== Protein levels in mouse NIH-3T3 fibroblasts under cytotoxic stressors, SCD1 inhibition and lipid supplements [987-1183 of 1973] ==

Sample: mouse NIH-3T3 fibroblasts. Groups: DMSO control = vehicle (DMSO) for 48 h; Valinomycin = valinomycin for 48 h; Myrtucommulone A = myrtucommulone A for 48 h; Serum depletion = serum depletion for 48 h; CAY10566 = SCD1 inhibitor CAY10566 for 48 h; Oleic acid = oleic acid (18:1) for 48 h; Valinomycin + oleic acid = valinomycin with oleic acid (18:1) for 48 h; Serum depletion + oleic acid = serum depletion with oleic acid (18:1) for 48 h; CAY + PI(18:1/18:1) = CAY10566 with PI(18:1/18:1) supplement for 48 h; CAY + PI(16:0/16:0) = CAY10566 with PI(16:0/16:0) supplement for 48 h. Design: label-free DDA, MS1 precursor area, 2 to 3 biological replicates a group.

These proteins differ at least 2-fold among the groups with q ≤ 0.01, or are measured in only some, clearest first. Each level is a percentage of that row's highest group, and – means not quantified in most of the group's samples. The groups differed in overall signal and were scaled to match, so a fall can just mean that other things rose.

gene_name,protein,DMSO control,Valinomycin,Myrtucommulone A,Serum depletion,CAY10566,Oleic acid,Valinomycin + oleic acid,Serum depletion + oleic acid,CAY + PI(18:1/18:1),CAY + PI(16:0/16:0)
Ensa,Alpha-endosulfine,23,100,27,40,52,40,45,48,37,54
Atp6v0a1,V-type proton ATPase 116 kDa subunit a 1,43,–,–,100,–,–,35,19,–,19
Rnf5,E3 ubiquitin-protein ligase RNF5,16,47,–,14,–,48,48,100,–,–
Ppil2,RING-type E3 ubiquitin-protein ligase PPIL2,84,–,28,61,–,100,29,31,35,67
Col4a1,Collagen alpha-1(IV) chain,37,–,96,48,17,50,31,100,25,63
Ppp2r2a,Serine/threonine-protein phosphatase 2A 55 kDa regulatory subunit B alpha isoform,34,–,22,26,39,67,23,58,100,24
Lnpk,Endoplasmic reticulum junction formation protein lunapark,86,76,79,82,31,100,82,72,82,56
Uprt,Uracil phosphoribosyltransferase homolog,55,73,27,58,65,–,–,70,100,98
Rbms1,"RNA-binding motif, single-stranded-interacting protein 1",48,80,80,42,59,41,100,24,30,65
Abhd5,1-acylglycerol-3-phosphate O-acyltransferase ABHD5,29,14,30,36,–,–,43,100,–,–
Idh2,"Isocitrate dehydrogenase [NADP], mitochondrial",84,37,44,90,65,100,36,100,71,79
Mrpl12,Large ribosomal subunit protein bL12m,90,31,43,81,94,36,–,67,100,87
Pycr3,Pyrroline-5-carboxylate reductase 3,100,39,44,89,22,89,52,68,61,78
Trmt112,Multifunctional methyltransferase subunit TRM112-like protein,45,85,27,48,49,72,100,67,37,59
Hnrnpa0,Heterogeneous nuclear ribonucleoprotein A0,67,44,35,60,80,94,62,40,100,60
Ehd4,EH domain-containing protein 4,100,31,43,78,45,39,43,30,56,24
Sh3glb1,Endophilin-B1,49,55,42,60,37,100,70,65,39,34
Clasp1,CLIP-associating protein 1,83,51,–,50,37,100,–,78,81,18
Agps,"Alkyldihydroxyacetonephosphate synthase, peroxisomal",28,63,25,61,65,–,36,70,31,100
Dohh,Deoxyhypusine hydroxylase,66,64,42,82,35,100,89,72,95,71
Acsl4,Long-chain-fatty-acid--CoA ligase 4,40,–,60,82,46,31,–,25,73,100
Klf4,Krueppel-like factor 4,24,34,–,36,–,20,100,–,61,17
Capns1,Calpain small subunit 1,86,73,100,87,21,79,72,95,81,53
Pxn,Paxillin,37,46,–,51,24,65,100,47,–,31
Ubap2,Ubiquitin-associated protein 2,34,62,39,49,52,76,100,32,63,61
Ik,Protein Red,63,27,–,100,–,43,38,60,67,61
Cdc73,Parafibromin,58,16,52,76,100,–,–,26,10,–
Calr,Calreticulin,38,52,100,46,44,42,60,48,36,37
Hddc2,5'-deoxynucleotidase HDDC2,100,51,33,35,34,49,31,42,68,39
Impdh2,Inosine-5'-monophosphate dehydrogenase 2,31,50,48,32,100,52,57,55,54,64
Impdh1,Inosine-5'-monophosphate dehydrogenase 1,–,99,100,46,78,–,–,59,20,78
Vbp1,Prefoldin subunit 3,52,63,62,25,100,94,54,58,60,67
Ppp4r2,Serine/threonine-protein phosphatase 4 regulatory subunit 2,94,75,32,81,100,99,100,74,78,81
Rela,Transcription factor p65,41,37,100,71,29,–,76,40,21,–
Pcmt1,Protein-L-isoaspartate(D-aspartate) O-methyltransferase,56,67,33,43,100,92,53,82,71,63
Rnf214,RING finger protein 214,57,33,21,61,17,–,47,–,100,14
Fkbp9,Peptidyl-prolyl cis-trans isomerase FKBP9,93,36,52,87,57,100,50,88,68,59
Erlin2,Erlin-2,83,–,–,24,–,100,–,46,92,27
Drg1,Developmentally-regulated GTP-binding protein 1,88,100,34,57,76,94,77,93,81,77
Gatc,"Glutamyl-tRNA(Gln) amidotransferase subunit C, mitochondrial",23,–,24,37,44,100,–,85,34,–
Mtap,S-methyl-5'-thioadenosine phosphorylase,66,39,39,55,100,76,37,65,85,71
Ppp4r3b,Serine/threonine-protein phosphatase 4 regulatory subunit 3B,23,–,–,58,–,24,–,100,–,–
Arpc2,Actin-related protein 2/3 complex subunit 2,70,64,100,39,33,32,37,58,96,46
Ciapin1,Anamorsin,54,100,69,47,87,76,52,75,56,34
Nars1,"Asparagine--tRNA ligase, cytoplasmic",44,79,100,42,68,39,84,43,79,74
Jup,Junction plakoglobin,–,–,100,67,–,–,–,17,–,–
Cobll1,Cordon-bleu protein-like 1,37,88,45,34,43,41,100,54,37,45
Lsm3,U6 snRNA-associated Sm-like protein LSm3,29,100,97,72,84,43,46,72,50,64
Hsd17b12,Very-long-chain 3-oxoacyl-CoA reductase,51,76,94,91,29,51,64,90,100,91
Prpf40a,Pre-mRNA-processing factor 40 homolog A,33,–,72,35,28,83,100,40,–,32
Chmp4b,Charged multivesicular body protein 4b,51,80,100,54,41,56,82,47,31,50
Cd81,CD81 antigen,100,25,45,85,–,80,48,89,55,34
Psme1,Proteasome activator complex subunit 1,62,72,32,68,48,100,40,97,71,91
Rab21,Ras-related protein Rab-21,59,60,33,51,31,30,100,71,58,61
Glod4,Glyoxalase domain-containing protein 4,66,43,47,90,51,100,41,81,54,53
Mdh1,"Malate dehydrogenase, cytoplasmic",82,54,42,83,66,92,63,100,74,74
Slc16a1,Monocarboxylate transporter 1,58,43,36,81,38,45,100,32,93,76
Tsc2,Tuberin,36,–,100,–,–,–,–,30,21,–
Chordc1,Cysteine and histidine-rich domain-containing protein 1,50,51,42,42,46,44,100,52,30,80
Bola1,BolA-like protein 1,48,63,30,80,69,35,100,36,33,55
Heatr3,HEAT repeat-containing protein 3,31,33,–,50,100,90,35,38,88,46
Tes,Testin,34,71,100,41,76,38,87,45,57,68
Lta4h,Leukotriene A-4 hydrolase,69,86,46,100,47,99,43,93,66,78
H1-0,Histone H1.0,87,47,71,88,49,100,39,83,46,43
Mff,Mitochondrial fission factor,35,32,–,46,–,98,–,100,34,21
Tbce,Tubulin-specific chaperone E,25,13,100,49,–,9,47,13,21,12
Lrp1,Prolow-density lipoprotein receptor-related protein 1,93,51,54,89,48,99,45,100,67,50
Ptbp3,Polypyrimidine tract-binding protein 3,83,83,75,92,86,66,36,100,38,71
Nckap1,Nck-associated protein 1,96,75,36,100,36,52,32,86,77,84
Rab1b,Ras-related protein Rab-1B,63,69,81,62,54,94,68,100,73,38
Hspa4l,Heat shock 70 kDa protein 4L,69,72,73,90,68,38,46,100,63,69
Mrpl52,Large ribosomal subunit protein mL52,18,–,–,86,100,29,–,54,59,60
Wdr75,WD repeat-containing protein 75,–,20,–,–,–,–,100,–,19,83
Eif5b,Eukaryotic translation initiation factor 5B,100,43,44,81,54,73,39,72,75,81
Fkbp8,Peptidyl-prolyl cis-trans isomerase FKBP8,93,76,79,65,42,66,37,100,37,86
Ddx21,Nucleolar RNA helicase 2,67,75,53,49,100,59,83,44,98,82
Dpysl2,Dihydropyrimidinase-related protein 2,97,45,71,89,80,95,54,100,87,61
Arih1,E3 ubiquitin-protein ligase ARIH1,–,–,–,–,79,–,100,24,25,36
Ctsd,Cathepsin D,86,50,55,53,82,45,33,97,100,97
Scd2,Stearoyl-CoA desaturase 2,26,–,–,44,–,–,–,–,100,53
Mnat1,CDK-activating kinase assembly factor MAT1,35,36,–,29,37,–,100,27,37,35
Sec23b,Protein transport protein Sec23B,37,75,–,72,64,49,25,47,100,40
Tiprl,TIP41-like protein,50,18,–,67,20,–,–,100,–,–
Gsn,Gelsolin,76,42,50,95,51,88,47,100,54,47
Cmss1,Protein CMSS1,–,95,100,17,100,–,82,40,73,100
Xab2,Pre-mRNA-splicing factor SYF1,13,–,100,–,34,23,68,–,–,–
Vps51,Vacuolar protein sorting-associated protein 51 homolog,100,–,67,68,–,–,–,22,–,–
Coro1b,Coronin-1B,58,48,69,76,65,51,31,100,75,72
Smyd5,Protein-lysine N-trimethyltransferase SMYD5,68,100,61,46,54,88,54,50,24,55
Snrnp40,U5 small nuclear ribonucleoprotein 40 kDa protein,51,30,63,76,100,47,62,55,41,48
Phf5a,PHD finger-like domain-containing protein 5A,–,35,–,33,58,–,100,–,73,15
Clic4,Chloride intracellular channel protein 4,71,46,51,100,60,60,34,65,71,73
Dph5,Diphthine methyl ester synthase,38,78,–,43,15,51,100,81,–,79
Crot,Peroxisomal carnitine O-octanoyltransferase,50,31,63,100,38,70,34,63,55,50
Sel1l,Protein sel-1 homolog 1,65,97,100,89,53,33,–,27,21,16
Prpf19,Pre-mRNA-processing factor 19,85,68,59,94,97,89,42,89,100,74
Col6a2,Collagen alpha-2(VI) chain,43,–,–,100,30,19,–,26,59,50
Dnajc7,DnaJ homolog subfamily C member 7,37,43,56,25,–,–,100,–,38,47
Tbcb,Tubulin-folding cofactor B,53,74,100,50,34,46,92,36,27,36
Smarcc1,SWI/SNF complex subunit SMARCC1,47,–,100,30,56,42,13,32,69,58
Rdh11,Retinol dehydrogenase 11,–,–,80,100,–,–,–,20,90,–
Gyg1,Glycogenin-1,–,–,75,24,100,–,51,–,33,–
Gmds,"GDP-mannose 4,6 dehydratase",41,22,77,64,–,100,–,56,33,57
Hnrnpul1,Heterogeneous nuclear ribonucleoprotein U-like protein 1,83,36,34,50,–,55,52,100,77,55
Snrpg,Small nuclear ribonucleoprotein G,37,83,69,39,56,56,100,43,36,43
Hibadh,"3-hydroxyisobutyrate dehydrogenase, mitochondrial",22,41,45,50,32,72,56,59,16,100
Gss,Glutathione synthetase,57,100,65,52,46,50,96,50,67,33
Anxa5,Annexin A5,60,54,100,68,44,68,71,89,61,59
Lsm14a,Protein LSM14 homolog A,100,42,28,82,72,99,45,71,38,52
Usp4,Ubiquitin carboxyl-terminal hydrolase 4,100,–,18,91,66,40,24,–,25,37
Rbm28,RNA-binding protein 28,61,36,84,85,81,59,46,51,100,68
Appl2,DCC-interacting protein 13-beta,100,59,27,87,22,36,–,–,24,89
Txnrd1,"Thioredoxin reductase 1, cytoplasmic",41,100,64,35,48,37,74,29,79,85
Dhrs4,Dehydrogenase/reductase SDR family member 4,22,–,53,100,–,–,–,40,22,27
Septin8,Septin-8,46,71,100,92,26,61,54,79,37,95
Ctps1,CTP synthase 1,63,66,63,50,43,49,100,47,64,79
Cavin1,Caveolae-associated protein 1,75,38,32,100,76,80,46,67,56,60
Fasn,Fatty acid synthase,63,48,100,73,59,48,41,78,78,61
Ap1b1,AP-1 complex subunit beta-1,70,78,50,77,43,24,45,85,49,100
Degs1,Sphingolipid delta(4)-desaturase DES1,32,29,79,40,–,46,36,100,–,49
Ube2k,Ubiquitin-conjugating enzyme E2 K,53,100,64,62,42,63,80,49,39,50
Myo5a,Unconventional myosin-Va,29,32,52,74,100,72,40,66,–,–
Hadhb,"Trifunctional enzyme subunit beta, mitochondrial",70,23,28,100,43,63,33,75,37,46
Nrdc,Nardilysin,59,27,–,64,42,54,–,52,100,47
Gls,"Glutaminase kidney isoform, mitochondrial",82,31,37,100,51,56,37,79,59,70
Ints1,Integrator complex subunit 1,–,–,–,21,–,–,–,90,–,100
Szrd1,SUZ RNA-binding domain-containing,–,–,–,17,–,–,100,–,–,–
Vat1,Synaptic vesicle membrane protein VAT-1 homolog,50,70,100,45,41,58,71,62,51,43
Rbm12,RNA-binding protein 12,34,–,–,100,51,55,35,30,38,78
Coa7,Cytochrome c oxidase assembly factor 7,69,29,–,100,75,–,–,24,–,–
Aaas,Aladin,62,62,32,53,25,–,–,52,100,25
Hexb,Beta-hexosaminidase subunit beta,33,24,–,71,26,88,–,100,65,68
Capzb,F-actin-capping protein subunit beta,73,60,45,78,60,100,72,87,77,62
Prrx1,Paired mesoderm homeobox protein 1,–,–,–,22,100,–,–,–,88,96
Hebp1,Heme-binding protein 1,52,–,64,51,–,100,57,76,54,27
Cul3,Cullin-3,100,45,64,75,67,54,–,78,64,27
Rps17,Small ribosomal subunit protein eS17,87,70,56,43,82,76,29,80,100,84
Mepce,7SK snRNA methylphosphate capping enzyme,100,–,96,57,59,22,–,95,19,47
Eri1,3'-5' exoribonuclease 1,25,–,–,30,–,–,–,–,100,52
Champ1,Chromosome alignment-maintaining phosphoprotein 1,30,–,64,59,61,31,–,49,100,74
Phactr4,Phosphatase and actin regulator 4,57,96,72,46,61,25,100,61,54,53
Vdac1,Non-selective voltage-gated ion channel VDAC1,63,68,56,100,92,88,28,70,56,54
Gnaq,Guanine nucleotide-binding protein G(q) subunit alpha,25,73,–,24,–,–,–,–,100,56
Abi1,Abl interactor 1,60,74,91,57,69,44,100,65,38,54
Uchl3,Ubiquitin carboxyl-terminal hydrolase isozyme L3,28,57,–,–,34,–,100,31,38,67
Guk1,Guanylate kinase,31,91,100,55,44,61,75,31,37,42
Mpi,Mannose-6-phosphate isomerase,32,–,–,55,75,–,81,27,82,100
Timm9,Mitochondrial import inner membrane translocase subunit Tim9,28,43,47,38,26,20,100,38,34,32
Uba5,Ubiquitin-like modifier-activating enzyme 5,64,–,–,49,–,65,–,18,100,74
Arpc1b,Actin-related protein 2/3 complex subunit 1B,93,98,63,91,38,57,85,100,71,77
1810009A15Rik,Uncharacterized protein C11orf98 homolog,58,44,54,40,100,79,34,43,76,71
Bag6,Large proline-rich protein BAG6,100,62,42,91,78,91,38,71,86,72
Smc4,Structural maintenance of chromosomes protein 4,85,79,100,80,53,64,95,37,80,94
Arpc5,Actin-related protein 2/3 complex subunit 5,50,23,55,75,–,70,72,52,100,37
Pi4k2a,Phosphatidylinositol 4-kinase type 2-alpha,77,85,100,87,80,18,–,70,98,56
Fmnl3,Formin-like protein 3,–,32,100,20,26,34,–,25,34,–
Maoa,Amine oxidase [flavin-containing] A,–,26,100,29,–,–,–,–,–,23
Mrpl50,Large ribosomal subunit protein mL50,–,–,–,35,20,100,–,28,32,29
Gabpa,GA-binding protein alpha chain,–,62,–,78,100,–,–,83,23,–
Isca2,"Iron-sulfur cluster assembly 2 homolog, mitochondrial",100,–,–,18,23,–,–,17,38,32
Mrps11,Small ribosomal subunit protein uS11m,21,–,55,17,–,–,–,22,23,100
Wdr46,WD repeat-containing protein 46,67,32,79,84,64,62,53,73,100,71
Stk3,Serine/threonine-protein kinase 3,20,19,–,20,40,45,–,100,43,34
Golga2,Golgin subfamily A member 2,64,40,43,100,80,62,–,48,28,59
Fsaf1,40S small subunit processome assembly factor 1,19,–,100,22,–,–,60,–,32,–
Kpna1,Importin subunit alpha-5,52,100,92,–,71,73,33,–,–,15
Xrcc6,X-ray repair cross-complementing protein 6,100,–,–,48,–,–,72,70,48,22
Srm,Spermidine synthase,48,100,75,40,85,43,69,54,71,68
Sars2,"Serine--tRNA ligase, mitochondrial",–,–,–,21,80,–,–,100,–,–
Aldh9a1,4-trimethylaminobutyraldehyde dehydrogenase,95,85,82,66,76,21,100,98,93,91
Rps14,Small ribosomal subunit protein uS11,66,84,72,48,64,76,100,55,62,70
Zcchc8,Zinc finger CCHC domain-containing protein 8,–,46,–,39,74,100,–,29,34,58
Stx8,Syntaxin-8,45,100,56,68,33,29,–,94,56,61
Gtf2a1,Transcription initiation factor IIA subunit 1,–,–,100,54,90,–,71,–,78,26
Alyref,THO complex subunit 4,43,82,100,55,58,63,97,43,48,61
Arcn1,Coatomer subunit delta,65,68,57,69,44,68,39,100,58,39
Anxa3,Annexin A3,45,96,88,46,56,48,100,53,53,56
U2af2,Splicing factor U2AF 65 kDa subunit,79,37,28,66,100,31,50,47,64,79
Rrp7a,Ribosomal RNA-processing protein 7 homolog A,21,100,60,67,68,100,–,–,75,87
Mrps23,Small ribosomal subunit protein mS23,85,–,29,74,60,34,–,51,55,100
Wasf2,Actin-binding protein WASF2,61,34,45,84,59,46,–,100,52,45
Rpl28,Large ribosomal subunit protein eL28,83,83,37,69,100,94,58,71,92,93
Sec61g,Protein transport protein Sec61 subunit gamma,52,73,57,47,38,71,100,58,48,38
Snx5,Sorting nexin-5,49,43,56,100,44,44,–,74,28,31
Tmem43,Transmembrane protein 43,36,31,100,39,–,39,25,40,23,29
Ccdc91,Coiled-coil domain-containing protein 91,37,58,74,100,40,29,48,74,27,52
Cd34,Hematopoietic progenitor cell antigen CD34,65,37,33,100,50,67,47,73,55,52
Ogt,UDP-N-acetylglucosamine--peptide N-acetylglucosaminyltransferase 110 kDa subunit,22,61,–,77,50,–,50,100,45,90
Spart,Spartin,34,50,100,39,19,38,25,19,18,49
Slain2,SLAIN motif-containing protein 2,79,100,57,72,48,82,91,50,30,29
Xpnpep1,Xaa-Pro aminopeptidase 1,89,91,87,72,40,80,56,100,92,84
Nfkb1,Nuclear factor NF-kappa-B p105 subunit,73,56,57,82,100,17,28,82,46,25
Hdlbp,Vigilin,100,61,47,92,78,85,55,84,63,72
Taldo1,Transaldolase,60,53,100,57,46,68,73,54,50,66
Tbcd,Tubulin-specific chaperone D,60,40,28,51,100,–,53,42,28,23
Ehd1,EH domain-containing protein 1,100,80,46,99,74,97,99,78,78,67
Hspb8,Heat shock protein beta-8,63,44,100,47,58,80,67,49,54,32